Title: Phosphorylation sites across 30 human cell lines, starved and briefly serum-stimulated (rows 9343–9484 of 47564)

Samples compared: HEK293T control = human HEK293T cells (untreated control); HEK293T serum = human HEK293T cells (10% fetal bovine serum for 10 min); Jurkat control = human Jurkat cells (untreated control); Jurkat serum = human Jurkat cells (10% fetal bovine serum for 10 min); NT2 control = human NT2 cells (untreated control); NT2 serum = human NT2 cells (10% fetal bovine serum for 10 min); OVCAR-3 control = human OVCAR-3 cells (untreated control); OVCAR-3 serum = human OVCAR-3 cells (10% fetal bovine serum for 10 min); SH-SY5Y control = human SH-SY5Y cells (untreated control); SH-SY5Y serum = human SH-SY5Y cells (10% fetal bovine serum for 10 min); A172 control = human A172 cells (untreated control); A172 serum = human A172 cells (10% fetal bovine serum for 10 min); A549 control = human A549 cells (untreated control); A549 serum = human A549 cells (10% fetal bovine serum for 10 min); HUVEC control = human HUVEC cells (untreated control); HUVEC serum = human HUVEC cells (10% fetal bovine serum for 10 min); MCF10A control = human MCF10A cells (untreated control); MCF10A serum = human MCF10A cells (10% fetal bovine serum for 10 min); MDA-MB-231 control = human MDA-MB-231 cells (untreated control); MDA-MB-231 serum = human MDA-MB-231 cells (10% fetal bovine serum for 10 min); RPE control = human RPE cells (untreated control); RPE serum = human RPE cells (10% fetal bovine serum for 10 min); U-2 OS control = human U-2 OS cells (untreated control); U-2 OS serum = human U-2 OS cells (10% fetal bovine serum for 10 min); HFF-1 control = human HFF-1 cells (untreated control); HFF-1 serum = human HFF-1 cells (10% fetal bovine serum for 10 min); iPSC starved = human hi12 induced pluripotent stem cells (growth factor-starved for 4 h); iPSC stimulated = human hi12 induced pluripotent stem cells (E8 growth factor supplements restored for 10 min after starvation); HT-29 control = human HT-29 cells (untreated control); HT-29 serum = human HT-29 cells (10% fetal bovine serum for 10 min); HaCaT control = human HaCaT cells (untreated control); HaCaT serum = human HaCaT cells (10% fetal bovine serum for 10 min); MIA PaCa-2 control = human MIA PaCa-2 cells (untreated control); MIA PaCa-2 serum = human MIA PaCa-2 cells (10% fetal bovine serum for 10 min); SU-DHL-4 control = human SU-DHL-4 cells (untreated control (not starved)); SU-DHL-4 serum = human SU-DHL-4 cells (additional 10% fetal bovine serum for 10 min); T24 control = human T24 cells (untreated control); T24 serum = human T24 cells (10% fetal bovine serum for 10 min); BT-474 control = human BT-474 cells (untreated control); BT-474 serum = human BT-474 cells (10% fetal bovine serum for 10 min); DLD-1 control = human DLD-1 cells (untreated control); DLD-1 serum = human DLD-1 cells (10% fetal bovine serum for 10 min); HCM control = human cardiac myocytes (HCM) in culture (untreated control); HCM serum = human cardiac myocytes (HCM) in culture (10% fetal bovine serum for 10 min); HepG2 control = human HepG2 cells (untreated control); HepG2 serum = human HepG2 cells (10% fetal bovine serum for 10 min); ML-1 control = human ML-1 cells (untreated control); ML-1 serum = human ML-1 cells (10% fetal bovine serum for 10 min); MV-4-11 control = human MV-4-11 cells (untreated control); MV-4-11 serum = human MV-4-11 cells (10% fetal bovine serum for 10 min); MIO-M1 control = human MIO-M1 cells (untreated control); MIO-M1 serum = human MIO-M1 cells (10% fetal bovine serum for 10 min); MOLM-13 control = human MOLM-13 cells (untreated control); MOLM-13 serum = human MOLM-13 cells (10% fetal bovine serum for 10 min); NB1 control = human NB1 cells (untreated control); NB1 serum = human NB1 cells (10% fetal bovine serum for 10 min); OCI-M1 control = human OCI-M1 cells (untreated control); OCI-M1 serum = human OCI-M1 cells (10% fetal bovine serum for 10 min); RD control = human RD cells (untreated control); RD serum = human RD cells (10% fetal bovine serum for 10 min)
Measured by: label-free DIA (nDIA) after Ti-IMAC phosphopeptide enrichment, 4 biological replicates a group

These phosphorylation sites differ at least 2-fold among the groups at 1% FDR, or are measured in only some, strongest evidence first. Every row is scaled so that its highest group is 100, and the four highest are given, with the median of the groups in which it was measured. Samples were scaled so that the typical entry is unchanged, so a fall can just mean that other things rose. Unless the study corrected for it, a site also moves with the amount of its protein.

Gene	Residue	Protein id	Levels
FGD6	S721	Q6ZV73	A549 control (100), A549 serum (81), HaCaT control (77), HaCaT serum (76), median of 56 (17)
CEP41	S121	Q9BYV8	MIO-M1 control (100), HEK293T control (94), SU-DHL-4 control (89), SH-SY5Y control (85), median of 54 (22)
NCAPG	T931	Q9BPX3	MDA-MB-231 control (100), DLD-1 control (86), MDA-MB-231 serum (71), HEK293T control (69), median of 56 (35)
CREB3L1	S244	Q96BA8	MIO-M1 control (100), HCM control (65), HFF-1 control (59), BT-474 control (52), median of 24 (10)
RTEL1	S779	Q9NZ71	MV-4-11 control (100), MV-4-11 serum (92), T24 serum (69), T24 control (59), median of 60 (12)
TFAP2A	S239	P05549	MCF10A control (100), BT-474 control (89), BT-474 serum (75), MCF10A serum (74), median of 24 (16)
ERBIN	Y1293	Q96RT1	BT-474 control (100), MCF10A serum (88), NB1 serum (80), MCF10A control (55), median of 38 (8)
MGME1	S343	Q9BQP7	HepG2 control (100), HepG2 serum (84), NT2 control (41), NT2 serum (40), median of 60 (10)
ARHGAP21	S459	Q5T5U3	HFF-1 control (100), HCM control (65), NB1 control (55), HFF-1 serum (53), median of 58 (22)
DYNC1I2	S238	Q13409	HCM control (100), HCM serum (78), HFF-1 serum (62), RPE serum (42), median of 32 (14)
EVI5	S805	O60447	HCM serum (100), HCM control (85), RPE control (68), MIA PaCa-2 serum (59), median of 34 (26)
POLDIP3	S368	Q9BY77	SU-DHL-4 control (100), SU-DHL-4 serum (93), HEK293T control (60), Jurkat control (53), median of 48 (13)
INCENP	S312	Q9NQS7	iPSC stimulated (100), NT2 control (99), DLD-1 serum (80), NT2 serum (79), median of 56 (37)
UBAP2L	S477	Q14157	HFF-1 control (100), HFF-1 serum (60), RPE control (50), HaCaT control (30), median of 56 (10)
AHNAK	S5735	Q09666	HaCaT serum (100), HaCaT control (97), OVCAR-3 control (56), OVCAR-3 serum (39), median of 34 (6)
CDH6	S648	P55285	OVCAR-3 control (100), OVCAR-3 serum (92), ML-1 control (11), ML-1 serum (10), median of 14 (3)
PRRC2B	S1153	Q5JSZ5	T24 serum (100), BT-474 serum (99), RD serum (78), U-2 OS serum (74), median of 50 (18)
TNKS1BP1	S353	Q9C0C2	HFF-1 control (100), MCF10A control (65), HFF-1 serum (63), HUVEC control (53), median of 52 (11)
CHD8	Y2516	Q9HCK8	iPSC starved (100), NB1 control (94), DLD-1 control (88), HCM serum (71), median of 32 (25)
AFAP1L2	S165	Q8N4X5	HaCaT control (100), HaCaT serum (83), ML-1 serum (69), ML-1 control (68), median of 16 (15)
KIF21B	T1237	O75037	Jurkat control (100), MOLM-13 control (74), MOLM-13 serum (73), Jurkat serum (50), median of 32 (19)
KRT14	S213	P02533	HaCaT serum (100), HaCaT control (84), BT-474 serum (64), BT-474 control (54), median of 12 (13)
ZFAND1	S198	Q8TCF1	MOLM-13 serum (100), MOLM-13 control (96), ML-1 serum (63), HCM control (54), median of 18 (21)
ZFYVE27	S16	Q5T4F4	OCI-M1 serum (100), ML-1 serum (76), OCI-M1 control (74), U-2 OS serum (68), median of 32 (19)
ARAF	T253	P10398	T24 control (100), MDA-MB-231 control (84), T24 serum (66), RPE control (63), median of 58 (20)
MCM3AP	S114	O60318	MCF10A serum (100), HFF-1 serum (85), U-2 OS serum (80), MIA PaCa-2 serum (77), median of 46 (27)
MED14	S617	O60244	OCI-M1 control (100), SU-DHL-4 control (97), SU-DHL-4 serum (90), OCI-M1 serum (86), median of 60 (37)
MAVS	S165	Q7Z434	HCM serum (100), BT-474 serum (83), MCF10A serum (77), NB1 serum (57), median of 60 (13)
NUDC	T108	Q9Y266	Jurkat control (100), Jurkat serum (84), MIA PaCa-2 control (75), MIA PaCa-2 serum (62), median of 36 (6)
EHD4	S459	Q9H223	HUVEC serum (100), HUVEC control (86), OVCAR-3 serum (66), MDA-MB-231 serum (64), median of 58 (19)
OCLN	S302	Q16625	DLD-1 control (100), iPSC stimulated (83), iPSC starved (76), DLD-1 serum (67), median of 26 (20)
TBC1D8	S1054	O95759	MCF10A control (100), A549 serum (86), MCF10A serum (85), A549 control (84), median of 52 (21)
RIPOR1	T355	Q6ZS17	HUVEC serum (100), HUVEC control (60), MDA-MB-231 control (54), HFF-1 control (51), median of 44 (8)
MAPK8IP3	S602	Q9UPT6	NB1 serum (100), NB1 control (78), SH-SY5Y serum (22), SH-SY5Y control (18), median of 18 (5)
PCYT1A	S319	P49585	A172 serum (100), A172 control (75), ML-1 control (75), ML-1 serum (60), median of 58 (21)
GPRIN1	S64	Q7Z2K8	SH-SY5Y control (100), NB1 control (98), NB1 serum (95), SH-SY5Y serum (72), median of 46 (7)
FLVCR1	T69	Q9Y5Y0	NB1 control (100), NB1 serum (92), A549 serum (42), iPSC stimulated (40), median of 36 (18)
DEPDC5	S582	O75140	RD serum (100), RD control (89), HCM serum (79), HFF-1 serum (68), median of 40 (18)
RAB14	S97	P61106	SU-DHL-4 control (100), SU-DHL-4 serum (72), MDA-MB-231 serum (45), MDA-MB-231 control (39), median of 50 (11)
SAMD4B	S557	Q5PRF9	OVCAR-3 control (100), OVCAR-3 serum (84), HCM control (47), HFF-1 control (47), median of 60 (22)
NOS1AP	S266	O75052	BT-474 serum (100), BT-474 control (92), HepG2 serum (77), DLD-1 serum (73), median of 50 (19)
TGS1	S298	Q96RS0	MOLM-13 serum (100), MOLM-13 control (97), OCI-M1 control (93), OCI-M1 serum (91), median of 56 (25)
SLC19A1	S499	P41440	MIA PaCa-2 control (100), MIA PaCa-2 serum (99), Jurkat control (85), MOLM-13 serum (83), median of 44 (22)
DMXL2	S945	Q8TDJ6	A549 control (100), A549 serum (93), A172 control (68), RPE control (60), median of 52 (24)
MTUS1	S541	Q9ULD2	A549 control (100), A549 serum (92), OVCAR-3 control (66), OVCAR-3 serum (62), median of 26 (5)
NELFE	S115	P18615	T24 serum (100), HaCaT serum (99), OVCAR-3 serum (74), Jurkat control (68), median of 60 (7)
RBL2	S1112	Q08999	MIA PaCa-2 serum (100), MV-4-11 serum (96), SU-DHL-4 control (91), MOLM-13 serum (90), median of 58 (50)
PIMREG	S144	Q9BSJ6	NB1 control (100), iPSC stimulated (88), iPSC starved (79), MIA PaCa-2 control (76), median of 40 (33)
DAXX	S668	Q9UER7	Jurkat control (100), Jurkat serum (85), OCI-M1 control (52), OCI-M1 serum (46), median of 60 (8)
MACROH2A1	T129	O75367	MOLM-13 serum (100), T24 control (96), MV-4-11 control (87), MV-4-11 serum (85), median of 60 (27)
FAM193B	S785	Q96PV7	HCM serum (100), HEK293T serum (72), iPSC stimulated (69), NB1 serum (67), median of 60 (26)
SCRIB	S23	Q14160	HepG2 serum (100), HepG2 control (77), MOLM-13 serum (50), MOLM-13 control (43), median of 54 (10)
SPEG	S2004	Q15772	A172 control (100), A172 serum (81), RD serum (80), RD control (78), median of 26 (8)
ZFP36	S186	P26651	HCM serum (100), MCF10A serum (93), OVCAR-3 serum (70), HCM control (56), median of 50 (10)
TMEM160	S48	Q9NX00	SU-DHL-4 control (100), SU-DHL-4 serum (95), MV-4-11 control (76), MV-4-11 serum (73), median of 54 (13)
STK10	S13	O94804	HFF-1 serum (100), MCF10A serum (74), HFF-1 control (57), MIO-M1 serum (51), median of 60 (14)
ITPKB	T33	P27987	BT-474 serum (100), BT-474 control (99), NB1 control (83), MCF10A control (78), median of 54 (18)
PPP1R3F	S547	Q6ZSY5	ML-1 control (100), ML-1 serum (94), NB1 control (85), NB1 serum (84), median of 52 (9)
DUT	S88	P33316	HepG2 serum (100), HepG2 control (94), MIO-M1 control (57), MIO-M1 serum (55), median of 60 (19)
E2F7	S840	Q96AV8	NT2 control (100), T24 control (95), T24 serum (87), MIO-M1 serum (75), median of 40 (18)
RUSC2	S536	Q8N2Y8	NB1 control (100), NB1 serum (93), A549 control (76), A172 serum (74), median of 54 (27)
RANBP10	S29	Q6VN20	HepG2 control (100), ML-1 control (77), OCI-M1 control (77), OCI-M1 serum (76), median of 54 (25)
ZNF414	S29	Q96IQ9	MV-4-11 serum (100), MV-4-11 control (91), OCI-M1 serum (60), OCI-M1 control (52), median of 54 (7)
MKI67	T1383	P46013	A549 control (100), OCI-M1 control (91), DLD-1 control (76), OCI-M1 serum (75), median of 18 (15)
LIMD1	S316	Q9UGP4	HFF-1 serum (100), RPE serum (99), HCM serum (89), Jurkat control (88), median of 60 (33)
PLEKHA7	S536	Q6IQ23	HepG2 serum (100), HepG2 control (99), HaCaT control (64), HT-29 control (41), median of 24 (14)
TMX1	S226	Q9H3N1	MDA-MB-231 serum (100), DLD-1 serum (86), HCM serum (71), U-2 OS serum (68), median of 44 (19)
MARK3	S543	P27448	ML-1 serum (100), HFF-1 serum (99), HCM serum (97), OVCAR-3 serum (92), median of 54 (39)
AHNAK2	S5428	Q8IVF2	RPE serum (100), HCM serum (87), U-2 OS serum (84), A172 serum (58), median of 32 (25)
KMT2D	S4011	O14686	BT-474 serum (100), OCI-M1 control (97), OCI-M1 serum (91), BT-474 control (90), median of 46 (39)
ARHGAP12	S262	Q8IWW6	HFF-1 serum (100), HepG2 serum (64), HCM serum (58), A549 serum (53), median of 56 (16)
EPN1	S447	Q9Y6I3	HepG2 serum (100), MIO-M1 serum (85), HepG2 control (82), ML-1 serum (75), median of 50 (29)
RGS12	S899	O14924	SH-SY5Y control (100), MCF10A control (68), HUVEC control (63), A172 control (56), median of 32 (11)
PTDSS2	S24	Q9BVG9	HepG2 serum (100), HCM serum (94), HepG2 control (87), MCF10A control (83), median of 40 (10)
RAD18	S348	Q9NS91	OCI-M1 control (100), OCI-M1 serum (52), iPSC stimulated (16), iPSC starved (13), median of 24 (3)
CDK5RAP2	T1001	Q96SN8	OCI-M1 control (100), OCI-M1 serum (94), Jurkat serum (71), Jurkat control (64), median of 58 (26)
BICC1	S971	Q9H694	HFF-1 control (100), RPE control (96), HFF-1 serum (83), RPE serum (77), median of 20 (14)
HSP90AA1	S453	P07900	Jurkat control (100), SU-DHL-4 control (80), SU-DHL-4 serum (78), MIA PaCa-2 control (65), median of 54 (6)
ZC3H13	S1364	Q5T200	DLD-1 serum (100), HCM serum (95), MIA PaCa-2 serum (77), HepG2 serum (60), median of 52 (18)
SRRM2	S954	Q9UQ35	MIA PaCa-2 control (100), HEK293T control (95), T24 serum (88), Jurkat control (87), median of 60 (26)
OGFR	S597	Q9NZT2	HaCaT control (100), HaCaT serum (96), T24 serum (64), MIA PaCa-2 serum (63), median of 24 (12)
SMCR8	S614	Q8TEV9	MV-4-11 serum (100), MDA-MB-231 serum (95), MDA-MB-231 control (63), T24 serum (62), median of 50 (11)
RB1CC1	S243	Q8TDY2	NB1 serum (100), NB1 control (78), MOLM-13 serum (69), OCI-M1 serum (59), median of 36 (8)
CAMK2D	S472	Q13557	HFF-1 control (100), HCM control (97), HCM serum (92), HFF-1 serum (75), median of 58 (20)
TANC2	S400	Q9HCD6	HFF-1 control (100), T24 control (90), MDA-MB-231 control (80), MCF10A control (80), median of 46 (40)
NCOA3	S867	Q9Y6Q9	BT-474 serum (100), A549 control (74), BT-474 control (62), HaCaT control (57), median of 38 (13)
PLEKHA5	S494	Q9HAU0	iPSC stimulated (100), NT2 serum (73), iPSC starved (65), MCF10A serum (60), median of 26 (10)
FUT8	S278	Q9BYC5	HCM control (100), HCM serum (99), HFF-1 control (70), HFF-1 serum (62), median of 24 (11)
GLCCI1	S172	Q86VQ1	SH-SY5Y control (100), SH-SY5Y serum (99), SU-DHL-4 control (96), NB1 serum (89), median of 58 (15)
RPL21	T124	P46778	HCM control (100), HCM serum (96), RD control (61), RD serum (57), median of 58 (5)
ZDHHC5	S684	Q9C0B5	HFF-1 control (100), HCM control (96), T24 control (87), HUVEC control (61), median of 50 (12)
CORO7	S879	P57737	SU-DHL-4 serum (100), SU-DHL-4 control (87), MV-4-11 serum (79), MV-4-11 control (61), median of 38 (11)
RNF10	S164	Q8N5U6	SU-DHL-4 control (100), SU-DHL-4 serum (96), MCF10A serum (62), MCF10A control (37), median of 44 (7)
MYOF	S1915	Q9NZM1	HaCaT control (100), T24 control (73), HaCaT serum (68), A172 control (59), median of 38 (16)
LRBA	S1488	P50851	MCF10A serum (100), HT-29 serum (98), HT-29 control (76), BT-474 serum (74), median of 58 (10)
DMTN	S289	Q08495	HepG2 serum (100), OCI-M1 serum (95), OCI-M1 control (90), HepG2 control (85), median of 52 (6)
PI4K2A	S5	Q9BTU6	MDA-MB-231 control (100), A172 serum (93), A172 control (92), MDA-MB-231 serum (86), median of 54 (17)
ANLN	S225	Q9NQW6	MIO-M1 serum (100), MIO-M1 control (54), BT-474 control (51), RD control (38), median of 46 (6)
ZFPM1	S425	Q8IX07	OCI-M1 serum (100), OCI-M1 control (98), NB1 control (41), NB1 serum (39), median of 16 (3)
HNRNPC	S138	P07910	MCF10A serum (100), ML-1 serum (99), MV-4-11 control (96), iPSC stimulated (71), median of 36 (20)
DDX3X	S612	O00571	T24 control (100), ML-1 control (95), HCM control (80), ML-1 serum (78), median of 54 (25)
HGH1	T388	Q9BTY7	Jurkat serum (100), Jurkat control (95), MOLM-13 serum (83), MOLM-13 control (81), median of 30 (32)
ZKSCAN5	S335	Q9Y2L8	SH-SY5Y control (100), SH-SY5Y serum (97), Jurkat control (94), iPSC stimulated (91), median of 50 (24)
SMN1	S28	Q16637	Jurkat serum (100), Jurkat control (72), U-2 OS serum (60), iPSC stimulated (51), median of 58 (18)
RNPEP	S528	Q9H4A4	DLD-1 control (100), MCF10A control (95), DLD-1 serum (93), MCF10A serum (69), median of 46 (20)
TMEM245	T36	Q9H330	T24 control (100), T24 serum (65), HaCaT control (48), OVCAR-3 control (42), median of 46 (5)
SCAPER	S185	Q9BY12	NB1 control (100), NB1 serum (96), BT-474 control (34), BT-474 serum (32), median of 42 (7)
CHEK2	S379	O96017	RD control (100), RD serum (99), MCF10A control (82), HT-29 serum (81), median of 32 (15)
RPRD1A	S285	Q96P16	Jurkat control (100), Jurkat serum (86), HepG2 serum (54), MOLM-13 control (47), median of 58 (19)
MYO9B	S1331	Q13459	HCM control (100), HFF-1 control (79), HCM serum (56), HFF-1 serum (44), median of 60 (6)
WNK1	S2029	Q9H4A3	SU-DHL-4 serum (100), Jurkat control (94), MIA PaCa-2 control (84), Jurkat serum (77), median of 54 (12)
SZT2	S1651	Q5T011	MCF10A control (100), HT-29 control (94), HT-29 serum (88), MCF10A serum (76), median of 56 (17)
MEF2A	T415	Q02078	HUVEC control (100), HFF-1 control (83), SU-DHL-4 serum (80), SU-DHL-4 control (74), median of 28 (21)
GLIS3	S545	Q8NEA6	A549 control (100), A549 serum (87), OVCAR-3 control (77), OVCAR-3 serum (60), median of 24 (19)
ZNF219	S698	Q9P2Y4	HepG2 serum (100), HepG2 control (85), iPSC stimulated (82), iPSC starved (71), median of 28 (18)
AHNAK	S3964	Q09666	OVCAR-3 control (100), HaCaT serum (97), OVCAR-3 serum (81), HaCaT control (60), median of 32 (19)
MEX3C	T541	Q5U5Q3	iPSC stimulated (100), A549 control (66), NT2 serum (59), iPSC starved (55), median of 54 (20)
SLC20A1	S335	Q8WUM9	MCF10A serum (100), MCF10A control (59), A172 serum (58), RPE serum (40), median of 60 (13)
G3BP1	S253	Q13283	HCM control (100), HCM serum (55), U-2 OS control (49), T24 control (44), median of 46 (20)
NT5C	S100	Q8TCD5	HCM control (100), DLD-1 control (62), HCM serum (52), DLD-1 serum (41), median of 60 (11)
MASTL	S293	Q96GX5	OVCAR-3 control (100), OVCAR-3 serum (64), RD control (56), RD serum (53), median of 28 (17)
PDE8A	S386	O60658	A549 serum (100), A549 control (70), MIO-M1 serum (61), MIO-M1 control (55), median of 44 (16)
RNF214	S501	Q8ND24	HFF-1 serum (100), HUVEC serum (83), NB1 serum (80), SH-SY5Y serum (65), median of 60 (28)
SPICE1	S477	Q8N0Z3	HUVEC control (100), HT-29 control (88), HUVEC serum (87), T24 control (85), median of 60 (48)
TTYH3	S522	Q9C0H2	MIO-M1 serum (100), MIO-M1 control (94), HFF-1 control (74), ML-1 serum (70), median of 56 (14)
TNKS1BP1	S1301	Q9C0C2	HCM serum (100), HaCaT control (92), MCF10A control (64), OVCAR-3 control (56), median of 48 (21)
KRT18	S23	P05783	HT-29 control (100), HT-29 serum (74), A549 serum (37), A549 control (36), median of 36 (9)
EPB41L1	S407	Q9H4G0	HaCaT serum (100), HaCaT control (47), HCM serum (41), HCM control (22), median of 20 (2)
SNRK	S607	Q9NRH2	HUVEC control (100), HUVEC serum (93), HepG2 control (48), HepG2 serum (45), median of 52 (24)
HMGN5	S24	P82970	HEK293T control (100), HEK293T serum (91), iPSC starved (46), iPSC stimulated (34), median of 28 (8)
CDAN1	T71	Q8IWY9	OCI-M1 control (100), OCI-M1 serum (98), MIO-M1 control (95), Jurkat control (93), median of 58 (32)
NHSL3	S161	Q9P206	OVCAR-3 serum (100), OVCAR-3 control (100), ML-1 serum (42), HFF-1 serum (35), median of 44 (7)
AHNAK	S3182	Q09666	OVCAR-3 control (100), HaCaT serum (97), OVCAR-3 serum (81), HaCaT control (60), median of 32 (19)
RREB1	S175	Q92766	MOLM-13 control (100), MOLM-13 serum (96), MV-4-11 control (73), MV-4-11 serum (61), median of 54 (7)
RNF19A	S518	Q9NV58	HFF-1 control (100), BT-474 control (97), BT-474 serum (84), HepG2 control (83), median of 52 (22)
ABLIM3	S576	O94929	MCF10A control (100), HFF-1 control (92), HFF-1 serum (68), MCF10A serum (66), median of 22 (10)
CC2D1A	T120	Q6P1N0	A172 serum (100), A172 control (98), OCI-M1 serum (96), RPE serum (95), median of 60 (45)
PAPOLG	S508	Q9BWT3	SU-DHL-4 serum (100), NT2 serum (43), NT2 control (41), HaCaT serum (39), median of 32 (15)
RAVER1	S512	Q8IY67	OCI-M1 serum (100), OCI-M1 control (92), Jurkat serum (45), HEK293T serum (44), median of 36 (16)
STRN4	T377	Q9NRL3	HCM serum (100), NB1 serum (84), HFF-1 serum (78), MIO-M1 serum (77), median of 60 (19)
INO80E	S106	Q8NBZ0	MV-4-11 control (100), MV-4-11 serum (96), OCI-M1 control (77), RD control (70), median of 50 (35)
CDC27	T205	P30260	OCI-M1 control (100), DLD-1 serum (93), Jurkat control (89), OCI-M1 serum (88), median of 44 (32)